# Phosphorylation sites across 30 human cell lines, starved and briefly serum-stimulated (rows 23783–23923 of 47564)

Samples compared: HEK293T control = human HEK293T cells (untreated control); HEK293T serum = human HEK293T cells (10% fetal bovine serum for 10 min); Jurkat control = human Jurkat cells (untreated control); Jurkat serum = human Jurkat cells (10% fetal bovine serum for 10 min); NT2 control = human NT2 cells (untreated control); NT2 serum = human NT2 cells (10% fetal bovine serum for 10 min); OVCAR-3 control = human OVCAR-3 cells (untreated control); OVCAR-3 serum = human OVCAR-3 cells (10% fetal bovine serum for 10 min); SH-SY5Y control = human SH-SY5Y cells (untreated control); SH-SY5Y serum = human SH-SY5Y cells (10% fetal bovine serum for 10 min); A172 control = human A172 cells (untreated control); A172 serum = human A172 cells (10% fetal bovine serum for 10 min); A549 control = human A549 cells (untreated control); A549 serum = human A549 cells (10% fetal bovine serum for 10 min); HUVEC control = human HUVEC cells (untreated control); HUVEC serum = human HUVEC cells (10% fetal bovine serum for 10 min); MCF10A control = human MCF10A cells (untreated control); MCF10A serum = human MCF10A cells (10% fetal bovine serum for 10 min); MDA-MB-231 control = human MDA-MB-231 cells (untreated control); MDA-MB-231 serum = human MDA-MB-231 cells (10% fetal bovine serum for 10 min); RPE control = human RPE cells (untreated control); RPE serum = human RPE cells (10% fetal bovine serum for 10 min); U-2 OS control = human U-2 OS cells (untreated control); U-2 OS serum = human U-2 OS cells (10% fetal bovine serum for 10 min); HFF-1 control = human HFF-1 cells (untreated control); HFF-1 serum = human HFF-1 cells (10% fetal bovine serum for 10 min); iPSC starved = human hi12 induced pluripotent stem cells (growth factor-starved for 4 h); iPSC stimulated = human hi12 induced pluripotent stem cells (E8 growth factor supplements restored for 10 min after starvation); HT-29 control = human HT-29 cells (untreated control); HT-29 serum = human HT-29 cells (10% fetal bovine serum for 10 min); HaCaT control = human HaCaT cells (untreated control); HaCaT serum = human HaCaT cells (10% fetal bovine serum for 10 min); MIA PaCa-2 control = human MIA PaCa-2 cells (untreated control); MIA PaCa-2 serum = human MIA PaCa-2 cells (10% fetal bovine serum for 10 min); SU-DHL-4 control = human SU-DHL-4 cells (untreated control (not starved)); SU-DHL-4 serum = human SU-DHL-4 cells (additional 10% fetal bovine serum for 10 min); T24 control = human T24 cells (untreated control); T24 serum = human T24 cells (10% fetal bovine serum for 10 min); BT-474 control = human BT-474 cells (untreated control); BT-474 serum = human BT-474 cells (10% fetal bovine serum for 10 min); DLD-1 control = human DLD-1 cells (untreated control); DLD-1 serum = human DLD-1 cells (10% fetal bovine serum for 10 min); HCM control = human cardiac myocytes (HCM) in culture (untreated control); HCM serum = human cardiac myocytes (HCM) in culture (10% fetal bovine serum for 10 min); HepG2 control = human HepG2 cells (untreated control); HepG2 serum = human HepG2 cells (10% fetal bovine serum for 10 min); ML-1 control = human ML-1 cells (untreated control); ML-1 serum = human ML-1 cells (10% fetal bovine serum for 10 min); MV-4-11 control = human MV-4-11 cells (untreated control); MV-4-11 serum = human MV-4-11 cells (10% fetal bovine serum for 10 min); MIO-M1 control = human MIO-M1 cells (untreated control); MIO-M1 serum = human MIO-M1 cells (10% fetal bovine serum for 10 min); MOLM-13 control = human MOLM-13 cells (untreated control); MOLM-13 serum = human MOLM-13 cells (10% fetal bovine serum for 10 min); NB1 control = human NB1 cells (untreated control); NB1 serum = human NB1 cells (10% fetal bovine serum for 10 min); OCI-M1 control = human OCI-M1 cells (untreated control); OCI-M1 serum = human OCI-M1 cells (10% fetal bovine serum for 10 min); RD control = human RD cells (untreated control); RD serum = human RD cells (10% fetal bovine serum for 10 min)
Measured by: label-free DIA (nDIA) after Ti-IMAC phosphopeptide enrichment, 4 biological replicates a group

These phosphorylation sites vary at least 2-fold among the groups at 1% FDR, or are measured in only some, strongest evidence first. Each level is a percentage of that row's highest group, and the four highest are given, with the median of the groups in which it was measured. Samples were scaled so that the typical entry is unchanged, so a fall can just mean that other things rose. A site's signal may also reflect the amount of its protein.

SLK S189, STE20-like serine/threonine-protein kinase [Q9H2G2] | MCF10A serum (100), MCF10A control (98), MIA PaCa-2 serum (95), MIA PaCa-2 control (93), median of 60 (36)
PDPK2P T10, Putative 3-phosphoinositide-dependent protein kinase 2 [Q6A1A2] | BT-474 serum (100), BT-474 control (80), HCM serum (76), OCI-M1 serum (59), median of 58 (36)
EIF4EBP1 S2, Eukaryotic translation initiation factor 4E-binding protein 1 [Q13541] | HT-29 serum (100), SU-DHL-4 control (83), SU-DHL-4 serum (81), HT-29 control (78), median of 30 (23)
PTPN13 T916, Tyrosine-protein phosphatase non-receptor type 13 [Q12923] | HFF-1 serum (100), HCM serum (40), MCF10A serum (39), HFF-1 control (35), median of 24 (8)
THAP3 S122, THAP domain-containing protein 3 [Q8WTV1] | Jurkat serum (100), HEK293T serum (94), Jurkat control (84), SU-DHL-4 serum (84), median of 60 (42)
RRAS2 S186, Ras-related protein R-Ras2 [P62070] | HFF-1 control (100), RPE control (83), RPE serum (79), HCM control (74), median of 56 (32)
TBC1D1 S527, TBC1 domain family member 1 [Q86TI0] | RPE control (100), HT-29 control (85), DLD-1 control (67), U-2 OS serum (59), median of 24 (13)
ARHGAP31 S1378, Rho GTPase-activating protein 31 [Q2M1Z3] | HUVEC serum (100), U-2 OS control (86), U-2 OS serum (71), HUVEC control (68), median of 14 (18)
ANK2 S901, Ankyrin-2 [Q01484] | OVCAR-3 control (100), OVCAR-3 serum (71), SH-SY5Y serum (61), SH-SY5Y control (60), median of 16 (15)
FLNB S658, Filamin-B [O75369] | MCF10A control (100), HUVEC control (62), HT-29 control (57), HT-29 serum (52), median of 22 (16)
AATF S153, Protein AATF [Q9NY61] | MOLM-13 serum (100), MOLM-13 control (85), DLD-1 control (82), BT-474 control (70), median of 38 (26)
CDK13 S340, Cyclin-dependent kinase 13 [Q14004] | SU-DHL-4 serum (100), Jurkat control (63), SU-DHL-4 control (59), SH-SY5Y control (49), median of 18 (9)
SHROOM4 S378, Protein Shroom4 [Q9ULL8] | HUVEC serum (100), HUVEC control (80), MIO-M1 serum (33), HT-29 control (21), median of 12 (6)
SHROOM4 S629, Protein Shroom4 [Q9ULL8] | HUVEC control (100), HUVEC serum (88), MIO-M1 control (6), MDA-MB-231 serum (5), median of 10 (3)
FILIP1L S1035, Filamin A-interacting protein 1-like [Q4L180] | HepG2 control (100), HepG2 serum (94), A172 control (72), A172 serum (64), median of 24 (14)
TAF1 S1176, Transcription initiation factor TFIID subunit 1 [P21675] | Jurkat control (100), Jurkat serum (84), SU-DHL-4 serum (81), SU-DHL-4 control (65), median of 48 (32)
CHAF1A S775, Chromatin assembly factor 1 subunit A [Q13111] | iPSC stimulated (100), iPSC starved (88), HEK293T serum (88), HEK293T control (88), median of 60 (44)
AKAP10 S261, A-kinase anchor protein 10, mitochondrial [O43572] | HCM control (100), HCM serum (93), MIO-M1 serum (19), A549 control (14), median of 10 (6)
IFI16 S568, Gamma-interferon-inducible protein 16 [Q16666] | SU-DHL-4 serum (100), Jurkat serum (82), MCF10A serum (81), SU-DHL-4 control (58), median of 22 (12)
MRPL45 S258, Large ribosomal subunit protein mL45 [Q9BRJ2] | HepG2 control (100), HepG2 serum (90), OCI-M1 control (74), OCI-M1 serum (69), median of 12 (8)
ARFGEF2 S590, Brefeldin A-inhibited guanine nucleotide-exchange protein 2 [Q9Y6D5] | HepG2 control (100), HepG2 serum (92), BT-474 control (85), BT-474 serum (83), median of 22 (16)
SLC2A13 S6, Proton myo-inositol cotransporter [Q96QE2] | HCM control (100), MIO-M1 serum (63), ML-1 serum (47), HCM serum (35), median of 18 (11)
ABCA2 S1238, ATP-binding cassette sub-family A member 2 [Q9BZC7] | NB1 control (100), HT-29 control (99), MIA PaCa-2 serum (93), HT-29 serum (79), median of 10 (55)
RERE S142, Arginine-glutamic acid dipeptide repeats protein [Q9P2R6] | HT-29 control (100), SU-DHL-4 control (45), SU-DHL-4 serum (44), ML-1 control (44), median of 28 (13)
BLTP1 T3701, Bridge-like lipid transfer protein family member 1 [Q2LD37] | HFF-1 serum (100), RPE serum (50), ML-1 serum (22), HCM serum (14), median of 20 (4)
STIM2 S603, Stromal interaction molecule 2 [Q9P246] | Jurkat serum (100), Jurkat control (70), OCI-M1 control (66), MOLM-13 control (57), median of 24 (10)
PPAN S238, Suppressor of SWI4 1 homolog [Q9NQ55] | OCI-M1 serum (100), OCI-M1 control (65), Jurkat control (56), Jurkat serum (53), median of 6 (53)
PLPPR3 T394, Phospholipid phosphatase-related protein type 3 [Q6T4P5] | SH-SY5Y control (100), NB1 control (93), iPSC stimulated (63), NB1 serum (35), median of 14 (18)
RLF S41, Zinc finger protein Rlf [Q13129] | DLD-1 serum (100), SU-DHL-4 control (98), DLD-1 control (94), MOLM-13 control (94), median of 60 (42)
EPB41L2 S402, Band 4.1-like protein 2 [O43491] | SU-DHL-4 control (100), SU-DHL-4 serum (79), DLD-1 serum (23), HCM serum (14), median of 14 (5)
RELCH S186, RAB11-binding protein RELCH [Q9P260] | RPE serum (100), RPE control (80), T24 serum (46), iPSC stimulated (42), median of 22 (23)
SNX22 S19, Sorting nexin-22 [Q96L94] | SU-DHL-4 control (100), SU-DHL-4 serum (90), Jurkat serum (26), Jurkat control (21), median of 8 (10)
SRBD1 S151, S1 RNA-binding domain-containing protein 1 [Q8N5C6] | A549 serum (100), HCM control (74), HCM serum (60), A549 control (<1)
CBARP S507, Voltage-dependent calcium channel beta subunit-associated regulatory protein [Q8N350] | NT2 control (100), BT-474 control (87), ML-1 control (69), NT2 serum (68), median of 30 (17)
PDZD8 S538, PDZ domain-containing protein 8 [Q8NEN9] | HT-29 control (100), HT-29 serum (98), RPE control (95), OCI-M1 control (93), median of 60 (35)
MORC2 T733, ATPase MORC2 [Q9Y6X9] | RD control (100), RD serum (93), NT2 control (70), NT2 serum (58), median of 36 (14)
MGA S851, MAX gene-associated protein [Q8IWI9] | MV-4-11 serum (100), MV-4-11 control (99), A549 serum (90), iPSC stimulated (90), median of 60 (48)
ZNF532 S456, Zinc finger protein 532 [Q9HCE3] | iPSC stimulated (100), iPSC starved (85), NT2 control (16), NT2 serum (14), median of 12 (7)
RRP15 S240, RRP15-like protein [Q9Y3B9] | OCI-M1 control (100), OCI-M1 serum (94), Jurkat serum (63), MOLM-13 control (41), median of 28 (17)
NPM3 S16, Nucleoplasmin-3 [O75607] | MCF10A serum (100), iPSC stimulated (84), A549 serum (76), iPSC starved (72), median of 32 (39)
CCDC86 S58, Coiled-coil domain-containing protein 86 [Q9H6F5] | NT2 control (100), NT2 serum (87), A549 control (79), HepG2 control (73), median of 60 (39)
PRCC S157, Proline-rich protein PRCC [Q92733] | SH-SY5Y serum (100), Jurkat serum (100), Jurkat control (69), NB1 serum (65), median of 30 (17)
SRRM2 Y2323, Serine/arginine repetitive matrix protein 2 [Q9UQ35] | DLD-1 serum (100), DLD-1 control (90), MCF10A serum (70), MCF10A control (48), median of 30 (19)
RSL1D1 S361, Ribosomal L1 domain-containing protein 1 [O76021] | A549 control (100), A549 serum (94), HepG2 control (94), HepG2 serum (92), median of 60 (40)
HELZ S1317, Probable helicase with zinc finger domain [P42694] | SH-SY5Y control (100), HEK293T control (97), SH-SY5Y serum (90), HEK293T serum (82), median of 60 (37)
NUMB S194, Protein numb homolog [P49757] | OVCAR-3 control (100), OVCAR-3 serum (100), HEK293T control (24), SH-SY5Y control (17), median of 24 (7)
ARMCX6 S167, Protein ARMCX6 [Q7L4S7] | NT2 control (100), NT2 serum (84), RD serum (6), RD control (3), median of 10 (2)
CNTNAP1 S1015, Contactin-associated protein 1 [P78357] | MIO-M1 control (100), MIO-M1 serum (77), MCF10A control (73), MCF10A serum (71), median of 28 (30)
KDM2B Y490, Lysine-specific demethylase 2B [Q8NHM5] | iPSC stimulated (100), MIO-M1 serum (64), OVCAR-3 serum (60), OCI-M1 serum (51), median of 20 (26)
TMEM200A S387, Transmembrane protein 200A [Q86VY9] | DLD-1 control (100), DLD-1 serum (89), RPE control (53), HCM control (42), median of 14 (4)
AHDC1 T34, Transcription factor Gibbin [Q5TGY3] | ML-1 serum (100), HFF-1 serum (95), HCM serum (39), SH-SY5Y serum (38), median of 14 (6)
CAMSAP1 S503, Calmodulin-regulated spectrin-associated protein 1 [Q5T5Y3] | OVCAR-3 control (100), NB1 serum (55), OVCAR-3 serum (51), NB1 control (49), median of 26 (15)
ARHGEF11 S1457, Rho guanine nucleotide exchange factor 11 [O15085] | NB1 control (100), NT2 control (83), NB1 serum (81), MDA-MB-231 control (70), median of 14 (42)
BCLAF1 S690, Bcl-2-associated transcription factor 1 [Q9NYF8] | SU-DHL-4 serum (100), SU-DHL-4 control (97), SH-SY5Y serum (83), HT-29 serum (77), median of 60 (36)
PRKAB2 S183, 5'-AMP-activated protein kinase subunit beta-2 [O43741] | HCM serum (100), HCM control (100), HFF-1 control (83), NB1 control (72), median of 32 (30)
DVL1 S600, Segment polarity protein dishevelled homolog DVL-1 [O14640] | HFF-1 control (100), HFF-1 serum (84), ML-1 serum (50), RPE control (45), median of 16 (18)
TSC1 S673, Hamartin [Q92574] | HCM control (100), HCM serum (62), HFF-1 control (15), BT-474 control (13), median of 12 (3)
SETD5 S541, Histone-lysine N-methyltransferase SETD5 [Q9C0A6] | U-2 OS serum (100), SH-SY5Y serum (73), NT2 serum (68), A172 serum (64), median of 38 (22)
MTMR3 T731, Phosphatidylinositol-3,5-bisphosphate 3-phosphatase MTMR3 [Q13615] | OCI-M1 serum (100), OCI-M1 control (95), DLD-1 serum (75), HFF-1 serum (67), median of 60 (37)
BUB1B S509, Mitotic checkpoint serine/threonine-protein kinase BUB1 beta [O60566] | iPSC stimulated (100), iPSC starved (71), OVCAR-3 serum (57), OVCAR-3 control (56), median of 26 (14)
MAD1L1 S16, Mitotic spindle assembly checkpoint protein MAD1 [Q9Y6D9] | RD control (100), RD serum (95), MOLM-13 serum (95), MOLM-13 control (71), median of 18 (23)
MLST8 S4, Target of rapamycin complex subunit LST8 [Q9BVC4] | MIA PaCa-2 control (100), MIA PaCa-2 serum (90), MCF10A control (89), A549 control (78), median of 58 (39)
PRKD1 S549, Serine/threonine-protein kinase D1 [Q15139] | HCM serum (100), HFF-1 serum (98), RPE serum (69), U-2 OS serum (42), median of 10 (6)
SLC26A11 S4, Sodium-independent sulfate anion transporter [Q86WA9] | ML-1 serum (100), ML-1 control (87), HUVEC control (87), HUVEC serum (78), median of 16 (26)
PDE4A S128, 3',5'-cyclic-AMP phosphodiesterase 4A [P27815] | HFF-1 serum (100), HFF-1 control (30), HCM control (29), MDA-MB-231 control (27), median of 12 (23)
MON1B S61, Vacuolar fusion protein MON1 homolog B [Q7L1V2] | SU-DHL-4 control (100), HFF-1 control (97), SU-DHL-4 serum (94), MCF10A control (89), median of 60 (44)
GPRIN3 S583, G protein-regulated inducer of neurite outgrowth 3 [Q6ZVF9] | A549 serum (100), A549 control (83), NB1 serum (42), ML-1 serum (28), median of 12 (7)
ZNF462 S339, Zinc finger protein 462 [Q96JM2] | iPSC starved (100), iPSC stimulated (79), NT2 control (23), NB1 control (19), median of 16 (10)
PIKFYVE S88, 1-phosphatidylinositol 3-phosphate 5-kinase [Q9Y2I7] | NT2 control (100), RD serum (94), NT2 serum (89), SH-SY5Y control (84), median of 24 (48)
EIF2B3 S260, Translation initiation factor eIF2B subunit gamma [Q9NR50] | RPE control (100), MIA PaCa-2 serum (61), HUVEC control (58), RPE serum (49), median of 44 (24)
NELFE S131, Negative elongation factor E [P18615] | T24 serum (100), DLD-1 serum (99), HaCaT serum (98), BT-474 serum (95), median of 60 (43)
WDR7 S935, WD repeat-containing protein 7 [Q9Y4E6] | HCM control (100), HCM serum (96), SU-DHL-4 control (61), MIO-M1 serum (55), median of 60 (29)
CDV3 S8, Protein CDV3 homolog [Q9UKY7] | U-2 OS serum (100), MCF10A serum (99), A172 serum (98), U-2 OS control (97), median of 60 (32)
RANBP2 S1832, E3 SUMO-protein ligase RanBP2 [P49792] | MV-4-11 serum (100), MV-4-11 control (96), Jurkat serum (44), HaCaT serum (33), median of 12 (13)
WDR20 S357, WD repeat-containing protein 20 [Q8TBZ3] | HFF-1 control (100), HFF-1 serum (95), HCM serum (67), RPE serum (65), median of 60 (29)
EPB41L1 S678, Band 4.1-like protein 1 [Q9H4G0] | HaCaT control (100), HaCaT serum (81), A549 control (34), DLD-1 control (30), median of 12 (15)
FAM83E S373, Protein FAM83E [Q2M2I3] | BT-474 control (100), BT-474 serum (99), HT-29 serum (14), HT-29 control (9), median of 6 (9)
ATP6V1H S483, V-type proton ATPase subunit H [Q9UI12] | OVCAR-3 serum (100), SH-SY5Y control (82), OVCAR-3 control (65), A172 control (38), median of 46 (19)
CSDE1 S123, Cold shock domain-containing protein E1 [O75534] | DLD-1 control (100), NB1 serum (87), NB1 control (84), NT2 control (80), median of 46 (46)
MARF1 S1093, Meiosis regulator and mRNA stability factor 1 [Q9Y4F3] | SU-DHL-4 control (100), SU-DHL-4 serum (85), MCF10A control (65), HepG2 control (56), median of 60 (36)
RGS7 S229, Regulator of G-protein signaling 7 [P49802] | OVCAR-3 control (100), NT2 control (80), HEK293T control (70), HEK293T serum (69), median of 14 (48)
CHLSN S97, Protein cholesin [Q9BRJ6] | Jurkat serum (100), Jurkat control (84), HaCaT control (55), BT-474 control (47), median of 22 (31)
RNF138 S139, E3 ubiquitin-protein ligase RNF138 [Q8WVD3] | Jurkat serum (100), MV-4-11 serum (85), MV-4-11 control (81), Jurkat control (77), median of 20 (41)
ITPKC S84, Inositol-trisphosphate 3-kinase C [Q96DU7] | MCF10A serum (100), MCF10A control (93), BT-474 control (90), BT-474 serum (89), median of 24 (35)
SPTAN1 T1797, Spectrin alpha chain, non-erythrocytic 1 [Q13813] | HCM control (100), HCM serum (95), RD serum (28), RD control (18), median of 12 (7)
TRERF1 S472, Transcriptional-regulating factor 1 [Q96PN7] | RD control (100), RD serum (84), MOLM-13 control (68), MV-4-11 control (45), median of 8 (44)
DDX3X S609, ATP-dependent RNA helicase DDX3X [O00571] | HaCaT control (100), BT-474 control (53), HaCaT serum (53), OVCAR-3 control (47), median of 24 (12)
TCOF1 S484, Treacle protein [Q13428] | HepG2 serum (100), SU-DHL-4 serum (96), SU-DHL-4 control (92), HepG2 control (74), median of 10 (13)
CEP192 S157, Centrosomal protein of 192 kDa [Q8TEP8] | Jurkat serum (100), MOLM-13 serum (70), DLD-1 serum (58), DLD-1 control (55), median of 30 (28)
RBM6 S891, RNA-binding protein 6 [P78332] | DLD-1 serum (100), DLD-1 control (24), HaCaT control (<1), HaCaT serum (<1), median of 6 (<1)
C15orf39 T55, Uncharacterized protein C15orf39 [Q6ZRI6] | MV-4-11 serum (100), MV-4-11 control (96), OCI-M1 control (71), OCI-M1 serum (62), median of 18 (11)
TOPORS T205, E3 ubiquitin-protein ligase Topors [Q9NS56] | HepG2 serum (100), OCI-M1 control (99), HepG2 control (91), OCI-M1 serum (89), median of 56 (50)
TPM1 S283, Tropomyosin alpha-1 chain [P09493] | RD serum (100), RD control (62), U-2 OS serum (12), U-2 OS control (5), median of 6 (5)
RIPK3 S410, Receptor-interacting serine/threonine-protein kinase 3 [Q9Y572] | MV-4-11 serum (100), HT-29 serum (97), MV-4-11 control (94), HT-29 control (86), median of 12 (65)
MACC1 S19, Metastasis-associated in colon cancer protein 1 [Q6ZN28] | HaCaT control (100), DLD-1 control (74), HaCaT serum (49), BT-474 control (47), median of 14 (15)
KMT2D T2229, Histone-lysine N-methyltransferase 2D [O14686] | HepG2 serum (100), HT-29 control (90), SU-DHL-4 control (90), HepG2 control (89), median of 60 (46)
PA2G4 S335, Proliferation-associated protein 2G4 [Q9UQ80] | SU-DHL-4 control (100), SU-DHL-4 serum (98), NT2 control (4), HaCaT control (4), median of 18 (2)
CENPO T85, Centromere protein O [Q9BU64] | RD serum (100), U-2 OS serum (93), U-2 OS control (91), OCI-M1 control (72), median of 38 (16)
SRP72 S611, Signal recognition particle subunit SRP72 [O76094] | OVCAR-3 control (100), OVCAR-3 serum (99), ML-1 serum (75), T24 control (73), median of 38 (31)
PPFIBP1 S177, Liprin-beta-1 [Q86W92] | DLD-1 control (100), NT2 serum (86), RD control (83), DLD-1 serum (68), median of 26 (34)
TNKS1BP1 T1593, 182 kDa tankyrase-1-binding protein [Q9C0C2] | A172 serum (100), A172 control (91), MIO-M1 control (62), HFF-1 control (52), median of 12 (12)
PITPNM3 S295, Membrane-associated phosphatidylinositol transfer protein 3 [Q9BZ71] | MCF10A control (100), HaCaT control (87), BT-474 control (77), MCF10A serum (76), median of 12 (30)
MED14 S1136, Mediator of RNA polymerase II transcription subunit 14 [O60244] | Jurkat serum (100), SH-SY5Y control (96), SH-SY5Y serum (94), Jurkat control (89), median of 60 (47)
MAP3K20 S563, Mitogen-activated protein kinase kinase kinase 20 [Q9NYL2] | MCF10A control (100), MCF10A serum (97), MDA-MB-231 serum (24), A549 serum (17), median of 22 (8)
RBMX S189, RNA-binding motif protein, X chromosome [P38159] | T24 serum (100), T24 control (96), SU-DHL-4 control (84), SU-DHL-4 serum (81), median of 32 (27)
KNL1 S1845, Outer kinetochore KNL1 complex subunit KNL1 [Q8NG31] | Jurkat control (100), Jurkat serum (83), MIO-M1 serum (51), DLD-1 serum (39), median of 24 (9)
UBE2E3 S8, Ubiquitin-conjugating enzyme E2 E3 [Q969T4] | MIA PaCa-2 control (100), U-2 OS serum (84), MIA PaCa-2 serum (76), MDA-MB-231 serum (33), median of 44 (11)
ARFGEF1 S1555, Brefeldin A-inhibited guanine nucleotide-exchange protein 1 [Q9Y6D6] | MCF10A serum (100), HUVEC serum (89), HFF-1 serum (88), MOLM-13 control (87), median of 60 (37)
RGPD8 T19, RANBP2-like and GRIP domain-containing protein 8 [O14715] | NT2 control (100), NT2 serum (63), HEK293T control (31), DLD-1 serum (30), median of 18 (20)
THOC2 T1385, THO complex subunit 2 [Q8NI27] | Jurkat serum (100), OVCAR-3 serum (79), OCI-M1 control (66), Jurkat control (62), median of 30 (23)
TTC31 S294, Tetratricopeptide repeat protein 31 [Q49AM3] | iPSC stimulated (100), NB1 control (88), U-2 OS control (86), Jurkat control (81), median of 26 (41)
YARS1 S444, Tyrosine--tRNA ligase, cytoplasmic [P54577] | SU-DHL-4 control (100), SU-DHL-4 serum (93), Jurkat serum (75), Jurkat control (39), median of 22 (12)
ANKRD17 S1709, Ankyrin repeat domain-containing protein 17 [O75179] | HEK293T control (100), NT2 control (78), NT2 serum (54), Jurkat control (51), median of 22 (18)
HELZ S1620, Probable helicase with zinc finger domain [P42694] | MV-4-11 control (100), MV-4-11 serum (92), NB1 serum (89), BT-474 serum (77), median of 60 (43)
RPS6KB2 S423, Ribosomal protein S6 kinase beta-2 [Q9UBS0] | HaCaT serum (100), MOLM-13 serum (70), MOLM-13 control (69), NT2 control (68), median of 42 (23)
CACNB2 S514, Voltage-dependent L-type calcium channel subunit beta-2 [Q08289] | HEK293T control (100), NT2 control (76), NT2 serum (30), HEK293T serum (24), median of 12 (5)
MKI67 S1994, Proliferation marker protein Ki-67 [P46013] | MCF10A control (100), MCF10A serum (95), MOLM-13 serum (21), OCI-M1 serum (20), median of 6 (20)
BMAL1 S534, Basic helix-loop-helix ARNT-like protein 1 [O00327] | HT-29 serum (100), U-2 OS serum (92), U-2 OS control (43), HT-29 control (40), median of 16 (14)
FAM234B S62, Protein FAM234B [A2RU67] | NT2 serum (100), iPSC stimulated (63), ML-1 control (49), Jurkat serum (45), median of 52 (17)
RASA3 S818, Ras GTPase-activating protein 3 [Q14644] | T24 serum (100), T24 control (78), MOLM-13 serum (75), MOLM-13 control (73), median of 22 (17)
FAM120A S847, Constitutive coactivator of PPAR-gamma-like protein 1 [Q9NZB2] | HCM serum (100), HFF-1 control (70), MIO-M1 control (29), ML-1 control (27), median of 14 (16)
BRCA2 T3242, Breast cancer type 2 susceptibility protein [P51587] | iPSC starved (100), iPSC stimulated (95), NT2 control (40), HEK293T control (32), median of 20 (16)
DDB1 S1101, DNA damage-binding protein 1 [Q16531] | HEK293T serum (100), OCI-M1 serum (93), MV-4-11 serum (82), HaCaT control (74), median of 36 (23)
CRTC2 S456, CREB-regulated transcription coactivator 2 [Q53ET0] | NB1 control (100), NB1 serum (79), HCM control (71), BT-474 control (70), median of 58 (36)
AKAP13 S1600, A-kinase anchor protein 13 [Q12802] | ML-1 serum (100), ML-1 control (89), RPE control (68), MCF10A serum (66), median of 32 (17)
RAB3D T86, Ras-related protein Rab-3D [O95716] | HCM serum (100), HCM control (80), HFF-1 serum (27), HFF-1 control (15), median of 18 (6)
RNF38 S167, E3 ubiquitin-protein ligase RNF38 [Q9H0F5] | NB1 control (100), NB1 serum (89), SU-DHL-4 serum (70), SU-DHL-4 control (66), median of 32 (20)
PTPN13 S941, Tyrosine-protein phosphatase non-receptor type 13 [Q12923] | ML-1 control (100), ML-1 serum (64), HFF-1 control (61), HEK293T serum (36), median of 18 (18)
TGFB1I1 S153, Transforming growth factor beta-1-induced transcript 1 protein [O43294] | HUVEC control (100), HUVEC serum (92), HFF-1 serum (60), RPE serum (47), median of 14 (26)
SYNRG T645, Synergin gamma [Q9UMZ2] | BT-474 serum (100), BT-474 control (62), T24 control (23), Jurkat serum (20), median of 16 (8)
DST S2116, Dystonin [Q03001] | HFF-1 serum (100), HCM control (95), HCM serum (42), HFF-1 control (36), median of 8 (27)
DNMBP S284, Dynamin-binding protein [Q6XZF7] | RPE serum (100), RPE control (84), A172 control (80), A172 serum (44), median of 20 (12)
USP34 S355, Ubiquitin carboxyl-terminal hydrolase 34 [Q70CQ2] | NB1 control (100), U-2 OS serum (81), MOLM-13 control (51), MOLM-13 serum (47), median of 16 (5)
TRIM28 S17, Transcription intermediary factor 1-beta [Q13263] | ML-1 serum (100), RD control (90), ML-1 control (84), MOLM-13 serum (82), median of 8 (73)
DST S3330, Dystonin [Q03001] | HFF-1 serum (100), HCM serum (50), RPE serum (33), T24 serum (16), median of 16 (9)
RPS6KA4 S721, Ribosomal protein S6 kinase alpha-4 [O75676] | HaCaT serum (100), HT-29 serum (85), T24 serum (76), MIA PaCa-2 serum (30), median of 22 (8)
RPL4 T266, Large ribosomal subunit protein uL4 [P36578] | MOLM-13 serum (100), MOLM-13 control (86), OCI-M1 serum (17), OCI-M1 control (16), median of 12 (6)
LIMA1 S596, LIM domain and actin-binding protein 1 [Q9UHB6] | HCM control (100), HFF-1 control (84), HCM serum (51), HFF-1 serum (38), median of 18 (6)
C6orf132 T727, Uncharacterized protein C6orf132 [Q5T0Z8] | HaCaT control (100), HaCaT serum (82), OVCAR-3 control (77), OVCAR-3 serum (64), median of 14 (23)
SORBS2 S166, Sorbin and SH3 domain-containing protein 2 [O94875] | ML-1 control (100), ML-1 serum (68), HUVEC serum (62), RPE control (42), median of 12 (11)
AKIRIN1 S19, Akirin-1 [Q9H9L7] | iPSC starved (100), iPSC stimulated (67), NT2 control (30), NT2 serum (17), median of 16 (9)